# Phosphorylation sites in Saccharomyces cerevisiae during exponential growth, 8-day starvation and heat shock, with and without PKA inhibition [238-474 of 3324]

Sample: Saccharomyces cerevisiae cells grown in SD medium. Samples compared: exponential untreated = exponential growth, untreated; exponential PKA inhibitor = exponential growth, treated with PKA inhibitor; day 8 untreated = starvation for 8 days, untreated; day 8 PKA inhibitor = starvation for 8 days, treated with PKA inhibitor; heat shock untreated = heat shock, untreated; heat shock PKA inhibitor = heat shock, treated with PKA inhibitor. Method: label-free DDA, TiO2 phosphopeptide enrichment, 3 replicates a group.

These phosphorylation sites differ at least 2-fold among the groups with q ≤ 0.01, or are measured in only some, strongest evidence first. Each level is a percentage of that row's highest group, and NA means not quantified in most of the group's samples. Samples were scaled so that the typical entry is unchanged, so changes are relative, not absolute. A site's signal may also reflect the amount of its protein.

| Gene | Site | Accession | Description | exponential untreated | exponential PKA inhibitor | day 8 untreated | day 8 PKA inhibitor | heat shock untreated | heat shock PKA inhibitor |
| --- | --- | --- | --- | --- | --- | --- | --- | --- | --- |
| VSB1 | S842 | P53273 | Vacuolar basic amino acid transporter VSB1 | 25 | 36 | NA | 4 | 42 | 100 |
| BCK1 | S795 | Q01389 | Serine/threonine-protein kinase BCK1/SLK1/SSP31 | NA | NA | 100 | 35 | 5 | NA |
| SBP1 | T91 | P10080 | Single-stranded nucleic acid-binding protein | NA | 2 | 100 | 65 | 13 | 10 |
| GAC1 | S66 | P28006 | Serine/threonine-protein phosphatase 1 regulatory subunit GAC1 | NA | 3 | 29 | 100 | 4 | 13 |
| SAK1 | S1126 | P38990 | SNF1-activating kinase 1 | 35 | 20 | 100 | 32 | 9 | 7 |
| HRK1 | S133 | Q08732 | Serine/threonine-protein kinase HRK1 | NA | 5 | 52 | 100 | 7 | 15 |
| ISW2 | T1079 | Q08773 | ISWI chromatin-remodeling complex ATPase ISW2 | 4 | 5 | 100 | 11 | 5 | 20 |
| EDC1 | S85 | P53080 | Enhancer of mRNA-decapping protein 1 | NA | NA | 100 | 5 | 3 | NA |
| RPA14 | S121 | P50106 | DNA-directed RNA polymerase I subunit RPA14 | 23 | 16 | 47 | 100 | 4 | 23 |
| NHA1 | S568 | Q99271 | Na(+)/H(+) antiporter | 90 | 100 | 6 | 20 | 98 | 60 |
| ZUO1 | S50 | P32527 | Zuotin | 100 | 52 | 4 | 6 | 20 | 18 |
| MSC3 | S392 | Q05812 | Meiotic sister-chromatid recombination protein 3 | 6 | 9 | 75 | 100 | 5 | 9 |
| BFR2 | S10 | Q06631 | Protein BFR2 | 14 | 4 | NA | NA | 100 | 45 |
| TCB3 | S1342 | Q03640 | Tricalbin-3 | 70 | 100 | 4 | 35 | 58 | NA |
| DED1 | S539 | P06634 | ATP-dependent RNA helicase DED1 | 10 | 29 | 26 | 6 | 100 | 73 |
| GDE1 | S965 | Q02979 | Glycerophosphocholine phosphodiesterase GDE1 | NA | 3 | 100 | 81 | 5 | 4 |
| EAP1 | S30 | P36041 | Protein EAP1 | NA | 6 | 100 | 47 | 3 | NA |
| HBT1 | S850 | Q07653 | Protein HBT1 | NA | 5 | 100 | NA | NA | 4 |
| SEC7 | T1240 | P11075 | ADP-ribosylation factor guanine nucleotide-exchange factor SEC7 | 4 | 10 | 100 | 75 | 11 | 31 |
| DPB3 | S189 | P27344 | DNA polymerase epsilon subunit C | 53 | 50 | 12 | 8 | 100 | 69 |
| TSL1 | S220 | P38427 | Trehalose synthase complex regulatory subunit TSL1 | NA | 2 | 21 | 100 | NA | NA |
| YIF1 | T23 | P53845 | Protein transport protein YIF1 | NA | NA | 100 | 21 | NA | 2 |
| AIM21 | S281 | P40563 | Altered inheritance of mitochondria protein 21 | 5 | 28 | 100 | 38 | 48 | 40 |
| LAS17 | T380 | Q12446 | Proline-rich protein LAS17 | 5 | 9 | 100 | 56 | 14 | 17 |
| RBL2 | S94 | P48606 | Tubulin-specific chaperone A | 4 | 2 | 40 | 10 | 100 | NA |
| FLC2 | S689 | P39719 | Flavin carrier protein 2 | 100 | 88 | 5 | 8 | 90 | 85 |
| CDC3 | S2 | P32457 | Cell division control protein 3 | 60 | 83 | 25 | 6 | 100 | 96 |
| EIS1 | S56 | Q05050 | Eisosome protein 1 | NA | NA | 100 | 11 | NA | 3 |
| ELO2 | S336 | P25358 | Fatty acid elongase 2 | 64 | 35 | 2 | 8 | 100 | 83 |
| TUP1 | T616 | P16649 | General transcriptional corepressor TUP1 | NA | NA | 71 | 100 | 4 | NA |
| YMR102C | S712 | Q03177 | WD repeat-containing protein YMR102C | 60 | 100 | 4 | 30 | 97 | 67 |
| KEL1 | S734 | P38853 | Kelch repeat-containing protein 1 | 5 | NA | 83 | 100 | 14 | NA |
| HOG1 | T174 | P32485 | Mitogen-activated protein kinase HOG1 | 94 | 100 | NA | NA | 17 | 3 |
| YAK1 | T288 | P14680 | Dual specificity protein kinase YAK1 | 9 | 24 | 100 | 45 | 7 | 14 |
| NHA1 | S774 | Q99271 | Na(+)/H(+) antiporter | 40 | 37 | 5 | 9 | 74 | 100 |
| YGR250C | T486 | P53316 | Uncharacterized RNA-binding protein YGR250C | 7 | 31 | 100 | 70 | 26 | 24 |
| AVT4 | S101 | P50944 | Vacuolar amino acid transporter 4 | 100 | 73 | 2 | 6 | 83 | 62 |
| YMR295C | S23 | Q03559 | Uncharacterized protein YMR295C | 100 | 43 | 6 | NA | 27 | 13 |
| GIN4 | S483 | Q12263 | Serine/threonine-protein kinase GIN4 | 51 | NA | NA | 3 | 100 | 33 |
| NHA1 | T765 | Q99271 | Na(+)/H(+) antiporter | 69 | 84 | 6 | 9 | 100 | 86 |
| HRK1 | S469 | Q08732 | Serine/threonine-protein kinase HRK1 | 2 | NA | 100 | 30 | 7 | 5 |
| CHO1 | S34 | P08456 | CDP-diacylglycerol--serine O-phosphatidyltransferase | 45 | 74 | 4 | 6 | 100 | 51 |
| IRA2 | S433 | P19158 | Inhibitory regulator protein IRA2 | 8 | NA | 100 | 50 | 6 | 12 |
| YNL194C | T277 | P40169 | Uncharacterized plasma membrane protein YNL194C | 5 | 56 | 49 | 100 | 20 | 48 |
| ALD3 | S359 | P54114 | Aldehyde dehydrogenase [NAD(P)+] 2 | NA | 8 | 100 | 62 | 6 | 30 |
| CDS1 | T44 | P38221 | Phosphatidate cytidylyltransferase | NA | NA | 100 | 47 | 6 | 9 |
| YLR278C | S1094 | Q05854 | Uncharacterized transcriptional regulatory protein YLR278C | 100 | 47 | 6 | 14 | 53 | 75 |
| FYV8 | S100 | P46949 | Protein FYV8 | 97 | 100 | 4 | 19 | 62 | 59 |
| GAC1 | S630 | P28006 | Serine/threonine-protein phosphatase 1 regulatory subunit GAC1 | NA | 6 | 100 | 30 | NA | 5 |
| HSP42 | S223 | Q12329 | Heat shock protein 42 | NA | NA | 100 | 61 | 4 | 9 |
| TAT1 | S20 | P38085 | Valine/tyrosine/tryptophan amino-acid permease 1 | 100 | 58 | <1 | NA | 56 | 20 |
| ENB1 | S16 | Q08299 | Siderophore iron transporter ENB1 | 8 | 7 | 15 | 12 | 59 | 100 |
| AIM21 | T58 | P40563 | Altered inheritance of mitochondria protein 21 | NA | NA | 100 | 41 | 4 | 12 |
| BDF1 | S270 | P35817 | Bromodomain-containing factor 1 | 81 | 21 | 100 | 40 | 28 | 8 |
| RCK2 | S46 | P38623 | Serine/threonine-protein kinase RCK2 | 100 | 44 | 1 | 17 | 7 | 18 |
| BNI4 | S524 | P53858 | Protein BNI4 | 100 | 83 | 5 | 10 | 25 | 43 |
| SEC3 | S43 | P33332 | Exocyst complex component SEC3 | 100 | 62 | 25 | NA | NA | 4 |
| PSP2 | S329 and/or T333 | P50109 | Protein PSP2 | NA | 7 | 54 | 48 | 52 | 100 |
| SPG4 | S66 | Q04438 | Stationary phase protein 4 | NA | 6 | 13 | 100 | NA | 4 |
| SSD1 | S286 | P24276 | Protein SSD1 | 100 | 56 | 9 | 14 | 54 | 25 |
| SET3 | T682 | P36124 | SET domain-containing protein 3 | 10 | 14 | 60 | 100 | 5 | 9 |
| FAB1 | T1963 | P34756 | 1-phosphatidylinositol 3-phosphate 5-kinase FAB1 | NA | 5 | 100 | 47 | 3 | 9 |
| NUP100 | S763 | Q02629 | Nucleoporin NUP100/NSP100 | 9 | 5 | 100 | 47 | 7 | 9 |
| UGP1 | S11 | P32861 | UTP--glucose-1-phosphate uridylyltransferase | 100 | 22 | 29 | 46 | 6 | 10 |
| BAP2 | S21 | P38084 | Leu/Val/Ile amino-acid permease | 29 | 42 | NA | 4 | 100 | 28 |
| HBT1 | T366 | Q07653 | Protein HBT1 | NA | 2 | NA | 100 | NA | 8 |
| MSC3 | S389 | Q05812 | Meiotic sister-chromatid recombination protein 3 | 100 | 91 | 4 | 29 | NA | 28 |
| YLR177W | S34 | Q06251 | Uncharacterized protein YLR177W | 19 | 67 | 100 | 37 | 4 | 12 |
| ICS2 | S124 | P38284 | Increased copper sensitivity protein 2 | 100 | 48 | 22 | 15 | 3 | 4 |
| MSN4 | S558 | P33749 | Zinc finger protein MSN4 | 100 | NA | NA | 7 | 39 | 3 |
| ASN2 | T205 | P49090 | Asparagine synthetase [glutamine-hydrolyzing] 2 | NA | NA | 100 | 48 | 3 | 5 |
| AIM3 | T861 | P38266 | Altered inheritance of mitochondria protein 3 | 17 | 14 | 100 | 54 | 6 | 8 |
| EIS1 | T759 | Q05050 | Eisosome protein 1 | 3 | 8 | 100 | 68 | 6 | 15 |
| CYR1 | S540 | P08678 | Adenylate cyclase | 5 | 10 | 100 | 65 | 37 | 59 |
| ENT1 | S328 | Q12518 | Epsin-1 | 100 | 88 | 12 | 41 | 12 | 13 |
| YLR177W | S31 | Q06251 | Uncharacterized protein YLR177W | 22 | 77 | 100 | 30 | 4 | 14 |
| TDA11 | S29 | P38854 | Topoisomerase I damage affected protein 11 | 49 | 50 | 7 | 41 | 100 | 72 |
| TAT1 | S18 | P38085 | Valine/tyrosine/tryptophan amino-acid permease 1 | 100 | 59 | 1 | NA | 15 | 12 |
| YLR278C | S1143 | Q05854 | Uncharacterized transcriptional regulatory protein YLR278C | 100 | 90 | 4 | 24 | 55 | 75 |
| RAD16 | S78 | P31244 | DNA repair protein RAD16 | NA | 2 | 100 | NA | NA | NA |
| PSP1 | S238 | P50896 | Protein PSP1 | 11 | 5 | 65 | 100 | 14 | 4 |
| HYP2 | S74 | P23301 | Eukaryotic translation initiation factor 5A-1 | 10 | 3 | 74 | 100 | 58 | 34 |
| RMD8 | T441 | P43620 | Sporulation protein RMD8 | 10 | 7 | 31 | 100 | 2 | 8 |
| NHA1 | S768 | Q99271 | Na(+)/H(+) antiporter | 88 | 97 | 7 | 13 | 100 | 71 |
| PIB2 | T592 | P53191 | Glutamine sensor PIB2 | NA | NA | 100 | 33 | 3 | NA |
| DPB3 | S186 | P27344 | DNA polymerase epsilon subunit C | 100 | 71 | 12 | 8 | 82 | 33 |
| PAR32 | S138 | Q12515 | Protein PAR32 | 57 | 53 | 7 | 16 | 100 | 65 |
| HIP1 | S67 | P06775 | Histidine permease | 98 | 100 | NA | NA | 22 | 8 |
| IMH1 | S857 | Q06704 | Golgin IMH1 | 18 | NA | 14 | 100 | 7 | 3 |
| GCS1 | S168 | P35197 | ADP-ribosylation factor GTPase-activating protein GCS1 | 4 | 5 | 37 | 100 | 10 | 43 |
| DGA1 | S17 | Q08650 | Diacylglycerol O-acyltransferase 1 | NA | NA | 36 | 100 | 3 | NA |
| BDF1 | S615 | P35817 | Bromodomain-containing factor 1 | 77 | 71 | 4 | 16 | 71 | 100 |
| PAT1 | S255 | P25644 | Deadenylation-dependent mRNA-decapping factor PAT1 | NA | NA | 49 | 100 | 4 | NA |
| MOB1 | S80 | P40484 | DBF2 kinase activator protein MOB1 | 61 | 62 | 22 | 7 | 100 | 84 |
| TFS1 | T192 | P14306 | Carboxypeptidase Y inhibitor | NA | NA | 100 | 11 | 4 | 5 |
| YFR016C | S101 | P43597 | Uncharacterized protein YFR016C | 5 | 7 | 69 | 100 | 7 | 11 |
| TIF4631 | T181 | P39935 | Eukaryotic initiation factor 4F subunit p150 | 6 | 14 | 100 | 39 | 30 | 64 |
| DNF1 | S53 | P32660 | Phospholipid-transporting ATPase DNF1 | 100 | 55 | 8 | 10 | 28 | 30 |
| JIP4 | S510 | Q03361 | Uncharacterized protein JIP4 | 100 | 30 | 36 | 44 | 58 | 7 |
| SHO1 | T184 | P40073 | High osmolarity signaling protein SHO1 | 100 | 87 | NA | NA | NA | 6 |
| BOI1 | S540 | P38041 | BEM1-interacting protein 1 | 100 | 3 | NA | NA | 9 | 10 |
| MRH1 | T295 | Q12117 | Protein MRH1 | 24 | 46 | 100 | 80 | 8 | 18 |
| VHC1 | S870 | P38329 | Vacuolar cation-chloride cotransporter 1 | 100 | 39 | 5 | NA | 67 | 83 |
| HSP42 | S214 | Q12329 | Heat shock protein 42 | 3 | NA | 100 | 16 | NA | NA |
| NOG2 | S60 | P53742 | Nucleolar GTP-binding protein 2 | 77 | 29 | 100 | 9 | 24 | 16 |
| SOK2 | S771 | P53438 | Protein SOK2 | 83 | 100 | 14 | 9 | 59 | 29 |
| PIG2 | S162 | P40187 | GSY2-interacting protein PIG2 | 12 | 16 | 100 | 78 | 13 | 2 |
| HSP12 | S73 | P22943 | 12 kDa heat shock protein | 8 | 35 | 78 | 100 | 9 | 36 |
| YPR172W | S99 | Q06608 | Pyridoxamine 5'-phosphate oxidase homolog | 5 | 13 | 100 | 78 | 14 | 17 |
| XRN1 | S1510 | P22147 | 5'-3' exoribonuclease 1 | 77 | 66 | 7 | 22 | 100 | 65 |
| NET1 | S1032 | P47035 | Nucleolar protein NET1 | 100 | 67 | 5 | 16 | 71 | 84 |
| IMH1 | S854 | Q06704 | Golgin IMH1 | 7 | 3 | 89 | 100 | 4 | 2 |
| PRP28 | S69 | P23394 | Pre-mRNA-splicing ATP-dependent RNA helicase PRP28 | NA | NA | 100 | 65 | 6 | NA |
| DNF2 | S1542 | Q12675 | Phospholipid-transporting ATPase DNF2 | 100 | 86 | NA | 10 | 38 | 31 |
| SMY2 | S96 | P32909 | Protein SMY2 | 75 | 65 | 19 | 9 | 100 | 97 |
| TIF35 | S168 | Q04067 | Eukaryotic translation initiation factor 3 subunit G | NA | NA | 100 | 15 | 5 | NA |
| TSL1 | S135 | P38427 | Trehalose synthase complex regulatory subunit TSL1 | 4 | 17 | 13 | 100 | 2 | 15 |
| NSG2 | T60 | P53898 | Protein NSG2 | NA | 4 | 48 | 100 | 5 | 13 |
| PAB1 | T102 | P04147 | Polyadenylate-binding protein, cytoplasmic and nuclear | NA | NA | 100 | 15 | 10 | 7 |
| MLP1 | S333 | Q02455 | Protein MLP1 | NA | NA | 100 | 86 | 7 | 8 |
| SUB2 | S74 | Q07478 | ATP-dependent RNA helicase SUB2 | 4 | NA | 100 | 31 | NA | NA |
| HBT1 | T1039 | Q07653 | Protein HBT1 | NA | NA | 5 | 100 | NA | NA |
| GFA1 | S199 | P14742 | Glutamine--fructose-6-phosphate aminotransferase [isomerizing] | NA | NA | 60 | 100 | 5 | NA |
| SSD1 | S228 | P24276 | Protein SSD1 | 100 | 45 | NA | NA | NA | 5 |
| CDC33 | S30 | P07260 | Eukaryotic translation initiation factor 4E | 7 | 15 | 44 | 100 | 6 | NA |
| AVT4 | S103 | P50944 | Vacuolar amino acid transporter 4 | 100 | 72 | NA | 5 | 70 | 70 |
| PXL1 | S63 | P36166 | Paxillin-like protein 1 | 78 | 80 | 6 | NA | 54 | 100 |
| PWP1 | S52 | P21304 | Periodic tryptophan protein 1 | 93 | 100 | 10 | 12 | 66 | 33 |
| RTC4 | S23 | P53850 | Restriction of telomere capping protein 4 | 6 | NA | 100 | 23 | 8 | NA |
| HMO1 | S153 | Q03973 | High mobility group protein 1 | NA | NA | 100 | 67 | 4 | 3 |
| GAL11 | S783 | P19659 | Mediator of RNA polymerase II transcription subunit 15 | 100 | 5 | 20 | NA | NA | NA |
| STB1 | T99 | P42845 | Protein STB1 | 100 | 35 | NA | 6 | 11 | 37 |
| IRA2 | S631 | P19158 | Inhibitory regulator protein IRA2 | 100 | 9 | 7 | 12 | 11 | 20 |
| ICS2 | S122 | P38284 | Increased copper sensitivity protein 2 | 100 | 45 | 12 | 11 | 4 | NA |
| PKH2 | S990 | Q12236 | Serine/threonine-protein kinase PKH2 | NA | 6 | 36 | 100 | 36 | 5 |
| YDL218W | S299 | Q07629 | Uncharacterized membrane protein YDL218W | NA | NA | 6 | 100 | NA | NA |
| SMI1 | S394 | P32566 | Cell wall assembly regulator SMI1 | 77 | 65 | 9 | 5 | 100 | 88 |
| RGC1 | S1048 | Q06108 | Regulator of the glycerol channel 1 | 94 | 100 | 31 | 10 | 56 | 55 |
| TCO89 | S138 | Q08921 | Target of rapamycin complex 1 subunit TCO89 | 28 | 10 | 100 | 22 | 9 | 9 |
| RRP3 | S45 | P38712 | ATP-dependent rRNA helicase RRP3 | 95 | 13 | 100 | 8 | 33 | 5 |
| YGR130C | S284 | P53278 | Uncharacterized protein YGR130C | 5 | 6 | 100 | 53 | 9 | 13 |
| EIS1 | T720 | Q05050 | Eisosome protein 1 | 52 | 100 | 17 | 76 | 5 | 21 |
| NOP56 | S321 | Q12460 | Nucleolar protein 56 | NA | NA | 100 | 15 | 5 | NA |
| BAP2 | S24 | P38084 | Leu/Val/Ile amino-acid permease | 30 | 46 | 7 | 10 | 100 | 24 |
| KKQ8 | S19 | P36004 | Probable serine/threonine-protein kinase KKQ8 | 14 | 17 | 88 | 100 | NA | 7 |
| BOI2 | S723 | P39969 | BEM1-interacting protein 2 | 100 | 91 | 18 | 14 | 9 | 22 |
| NPL3 | S212 | Q01560 | Serine/arginine (SR)-type shuttling mRNA binding protein NPL3 | 5 | NA | 100 | 15 | 18 | NA |
| GIP2 | S194 | P40036 | GLC7-interacting protein 2 | 6 | 17 | 18 | 100 | 7 | 22 |
| TIF4631 | S503 | P39935 | Eukaryotic initiation factor 4F subunit p150 | 3 | 10 | 13 | 100 | 47 | 44 |
| BEM1 | S458 | P29366 | Bud emergence protein 1 | 100 | 99 | 9 | 13 | 51 | 41 |
| YSC84 | S374 | P32793 | Protein YSC84 | 4 | 11 | NA | 100 | 12 | 18 |
| DRE2 | S206 | P36152 | Fe-S cluster assembly protein DRE2 | 100 | 30 | 14 | 8 | 34 | 19 |
| IGD1 | S95 | P43598 | Inhibitor of glycogen debranching 1 | 5 | NA | 34 | 100 | 6 | NA |
| FLC3 | S687 | P53121 | Putative flavin carrier protein 3 | 100 | 76 | 14 | 10 | 86 | 49 |
| RTG3 | T56 | P38165 | Retrograde regulation protein 3 | 6 | 6 | 100 | 32 | 5 | 22 |
| MCM3 | S777 | P24279 | DNA replication licensing factor MCM3 | 100 | 19 | 5 | NA | 48 | 27 |
| GRX2 | S123 | P17695 | Glutaredoxin-2 | NA | NA | 100 | 44 | 6 | NA |
| EIS1 | S710 | Q05050 | Eisosome protein 1 | 16 | 11 | 67 | 100 | 20 | 23 |
| GND1 | S36 | P38720 | 6-phosphogluconate dehydrogenase, decarboxylating 1 | NA | NA | 100 | 11 | 4 | 6 |
| CYK3 | S122 | Q07533 | Cytokinesis protein 3 | 83 | 78 | 9 | 9 | 100 | 90 |
| SGT1 | S168 | Q08446 | Protein SGT1 | 8 | 5 | 26 | 100 | 20 | 15 |
| SSK2 | S118 | P53599 | MAP kinase kinase kinase SSK2 | 100 | 15 | 7 | 10 | 42 | 56 |
| QDR2 | T38 | P40474 | Quinidine resistance protein 2 | 80 | 66 | 10 | 5 | 100 | 47 |
| YLR352W | S627 | Q06479 | F-box protein YLR352W | NA | NA | 28 | 100 | 3 | NA |
| CYS3 | S40 | P31373 | Cystathionine gamma-lyase | 16 | 10 | 100 | 36 | 11 | 9 |
| BUL1 | S87 | P48524 | Ubiquitin ligase-binding protein BUL1 | NA | NA | 100 | 4 | NA | NA |
| TIF4631 | T276 | P39935 | Eukaryotic initiation factor 4F subunit p150 | NA | 6 | 100 | 57 | 23 | 34 |
| EDE1 | S244 | P34216 | EH domain-containing and endocytosis protein 1 | 100 | 48 | 3 | 4 | 31 | 4 |
| PDR5 | S850 | P33302 | Pleiotropic ABC efflux transporter of multiple drugs | 4 | 30 | NA | NA | 7 | 100 |
| ISW1 | S846 | P38144 | ISWI chromatin-remodeling complex ATPase ISW1 | NA | 4 | 100 | 32 | 70 | 45 |
| GYP6 | S436 | P32806 | GTPase-activating protein GYP6 | 78 | 100 | NA | 17 | NA | 8 |
| DUS3 | T237 | Q06053 | tRNA-dihydrouridine(47) synthase [NAD(P)(+)] | 17 | 10 | 100 | 97 | 71 | 34 |
| IGO2 | S128 | Q9P305 | mRNA stability protein IGO2 | 100 | 47 | 9 | 16 | 62 | 76 |
| RPH1 | S557 | P39956 | DNA damage-responsive transcriptional repressor RPH1 | 21 | 6 | 45 | 100 | 3 | 11 |
| DCS2 | S341 | Q12123 | Inactive diphosphatase DCS2 | NA | 18 | 100 | 76 | 9 | 15 |
| BOI1 | S405 | P38041 | BEM1-interacting protein 1 | 100 | 25 | 10 | 7 | 48 | 24 |
| MSC3 | S60 | Q05812 | Meiotic sister-chromatid recombination protein 3 | 78 | 100 | 6 | 42 | 24 | 24 |
| VSB1 | S153 | P53273 | Vacuolar basic amino acid transporter VSB1 | 77 | 100 | 18 | 11 | 77 | 41 |
| RPS1A | T254 | P33442 | Small ribosomal subunit protein eS1A | NA | 2 | 100 | NA | 8 | NA |
| POM34 | S294 | Q12445 | Nucleoporin POM34 | 100 | 78 | NA | 6 | 64 | 67 |
| PAM1 | S664 | P37304 | Protein PAM1 | 100 | 43 | NA | NA | 10 | 3 |
| SIC1 | S201 | P38634 | Protein SIC1 | 88 | 6 | 21 | 100 | 2 | 5 |
| FKH2 | S683 | P41813 | Fork head protein homolog 2 | 100 | 76 | 8 | 32 | 66 | 64 |
| VIP1 | S77 | Q06685 | Inositol hexakisphosphate and diphosphoinositol-pentakisphosphate kinase | 12 | 16 | 95 | 48 | 56 | 100 |
| YIL055C | T365 | P40523 | Uncharacterized protein YIL055C | NA | NA | 100 | 62 | NA | 5 |
| CHS2 | S100 | P14180 | Chitin synthase 2 | 100 | 37 | 3 | NA | 57 | 57 |
| TOF1 | S1213 | P53840 | Topoisomerase 1-associated factor 1 | 100 | 90 | 23 | 11 | 68 | 41 |
| HRR25 | S330 | P29295 | Casein kinase I homolog HRR25 | 7 | 6 | 100 | 32 | 24 | 10 |
| MRH1 | S289 | Q12117 | Protein MRH1 | 29 | 54 | 100 | 78 | 9 | 24 |
| SEC16 | T846 | P48415 | COPII coat assembly protein SEC16 | NA | 10 | 100 | 90 | 7 | 32 |
| VID28 | S226 | P40547 | GID complex subunit 5 | 8 | 20 | 81 | 100 | 12 | 26 |
| ASK10 | S344 | P48361 | Activator of SKN7 protein 10 | 23 | 5 | 100 | 100 | 22 | 28 |
| PAR32 | S141 | Q12515 | Protein PAR32 | 56 | 56 | 9 | 20 | 100 | 65 |
| TY1B-PL | S993 | Q12414 | Transposon Ty1-PL Gag-Pol polyprotein | 100 | 59 | 4 | NA | 39 | 34 |
| BOI1 | S412 | P38041 | BEM1-interacting protein 1 | 100 | 44 | 12 | 13 | 84 | 64 |
| ASF1 | T270 | P32447 | Histone chaperone ASF1 | 9 | 2 | 63 | 100 | 35 | 46 |
| AIM3 | S868 | P38266 | Altered inheritance of mitochondria protein 3 | 14 | 12 | 100 | 46 | 5 | 11 |
| SCH9 | S726 | P11792 | Serine/threonine-protein kinase SCH9 | 100 | 43 | 5 | 36 | 30 | 59 |
| SKY1 | S449 | Q03656 | Serine/threonine-protein kinase SKY1 | 66 | 100 | 10 | 13 | 73 | 62 |
| BCY1 | T129 | P07278 | cAMP-dependent protein kinase regulatory subunit | 21 | 50 | 83 | 100 | 8 | 7 |
| GLY1 | S369 | P37303 | Low specificity L-threonine aldolase | 90 | 100 | 3 | 5 | 62 | 43 |
| HBT1 | S956 | Q07653 | Protein HBT1 | NA | 7 | 100 | 88 | 10 | 39 |
| VID30 | S248 | P53076 | GID complex subunit 1 | 17 | 15 | 100 | 66 | 9 | 5 |
| ATG9 | S819 | Q12142 | Autophagy-related protein 9 | NA | NA | 100 | 22 | 4 | 6 |
| YNL195C | S13 | P40168 | Uncharacterized protein YNL195C | NA | 7 | 100 | 78 | NA | 20 |
| JSN1 | S158 | P47135 | Protein JSN1 | 5 | 6 | 6 | 26 | 55 | 100 |
| YGR237C | S667 | P50089 | Uncharacterized protein YGR237C | 3 | 16 | 45 | 100 | 26 | 35 |
| YCK2 | S69 | P23292 | Casein kinase I homolog 2 | 7 | 6 | 30 | 17 | 100 | 55 |
| BEM1 | S461 | P29366 | Bud emergence protein 1 | 93 | 100 | 6 | 10 | 38 | 33 |
| GAL11 | S767 | P19659 | Mediator of RNA polymerase II transcription subunit 15 | 99 | 100 | NA | NA | 5 | NA |
| PTK2 | S65 | P47116 | Serine/threonine-protein kinase PTK2/STK2 | 6 | 19 | 100 | 75 | 5 | 18 |
| SLA2 | T298 | P33338 | Protein SLA2 | 10 | NA | 100 | 26 | 15 | 4 |
| BNA1 | S176 | P47096 | 3-hydroxyanthranilate 3,4-dioxygenase | 9 | 20 | 51 | 100 | 17 | 28 |
| EDC1 | S82 | P53080 | Enhancer of mRNA-decapping protein 1 | 18 | 11 | 100 | 6 | 22 | 16 |
| YGR130C | T278 | P53278 | Uncharacterized protein YGR130C | NA | NA | 100 | NA | 4 | 7 |
| YGR250C | S482 | P53316 | Uncharacterized RNA-binding protein YGR250C | 9 | 35 | 100 | 73 | 24 | 22 |
| TPO3 | T50 | Q06451 | Polyamine transporter 3 | 7 | 23 | 11 | 22 | 74 | 100 |
| PAR32 | S36 | Q12515 | Protein PAR32 | 100 | 24 | 4 | 21 | NA | NA |
| PAM1 | S659 | P37304 | Protein PAM1 | 100 | 60 | NA | 7 | 12 | 12 |
| RTS1 | T272 | P38903 | Serine/threonine-protein phosphatase 2A 56 kDa regulatory subunit delta isoform | 5 | 16 | 100 | 46 | 8 | 6 |
| PCT1 | T59 | P13259 | Choline-phosphate cytidylyltransferase | 100 | 49 | 6 | NA | 93 | 78 |
| CDC24 | S803 | P11433 | Cell division control protein 24 | 6 | NA | 46 | 100 | 21 | 29 |
| LEO1 | S105 | P38439 | RNA polymerase-associated protein LEO1 | NA | 5 | 24 | 100 | NA | NA |
| DEF1 | S273 | P35732 | RNA polymerase II degradation factor 1 | 15 | 8 | 100 | 76 | 15 | 10 |
| PTK2 | T56 | P47116 | Serine/threonine-protein kinase PTK2/STK2 | 10 | 17 | 100 | 78 | 25 | 42 |
| SSB1 | S192 | P11484 | Ribosome-associated molecular chaperone SSB1 | 7 | NA | 99 | 100 | 17 | 23 |
| YDL180W | S225 | Q12301 | Uncharacterized membrane protein YDL180W | 4 | 13 | 51 | 100 | 45 | 47 |
| SEC16 | S681 | P48415 | COPII coat assembly protein SEC16 | 32 | 100 | 7 | 8 | 6 | 21 |
| VIP1 | S92 | Q06685 | Inositol hexakisphosphate and diphosphoinositol-pentakisphosphate kinase | 12 | 13 | 100 | 34 | 9 | NA |
| SEF1 | T846 | P34228 | Putative transcription factor SEF1 | 7 | 7 | 100 | 26 | 10 | 11 |
| HOM3 | T333 | P10869 | Aspartokinase | 7 | 10 | 100 | 37 | 12 | 10 |
| AVT1 | S187 | P47082 | Vacuolar amino acid transporter 1 | 15 | 13 | NA | 5 | 38 | 100 |
| DED1 | S572 | P06634 | ATP-dependent RNA helicase DED1 | 4 | 5 | 39 | 24 | 100 | 28 |
| CYK3 | S118 | Q07533 | Cytokinesis protein 3 | 84 | 81 | 10 | 10 | 100 | 89 |
| MDG1 | S288 | P53885 | Signal transduction protein MDG1 | 31 | 34 | 26 | 100 | 8 | 10 |
| FUN12 | T386 | P39730 | Eukaryotic translation initiation factor 5B | 4 | 4 | 100 | 47 | 31 | 18 |
| GIP3 | S143 | Q03016 | GLC7-interacting protein 3 | 73 | 86 | 8 | 24 | 94 | 100 |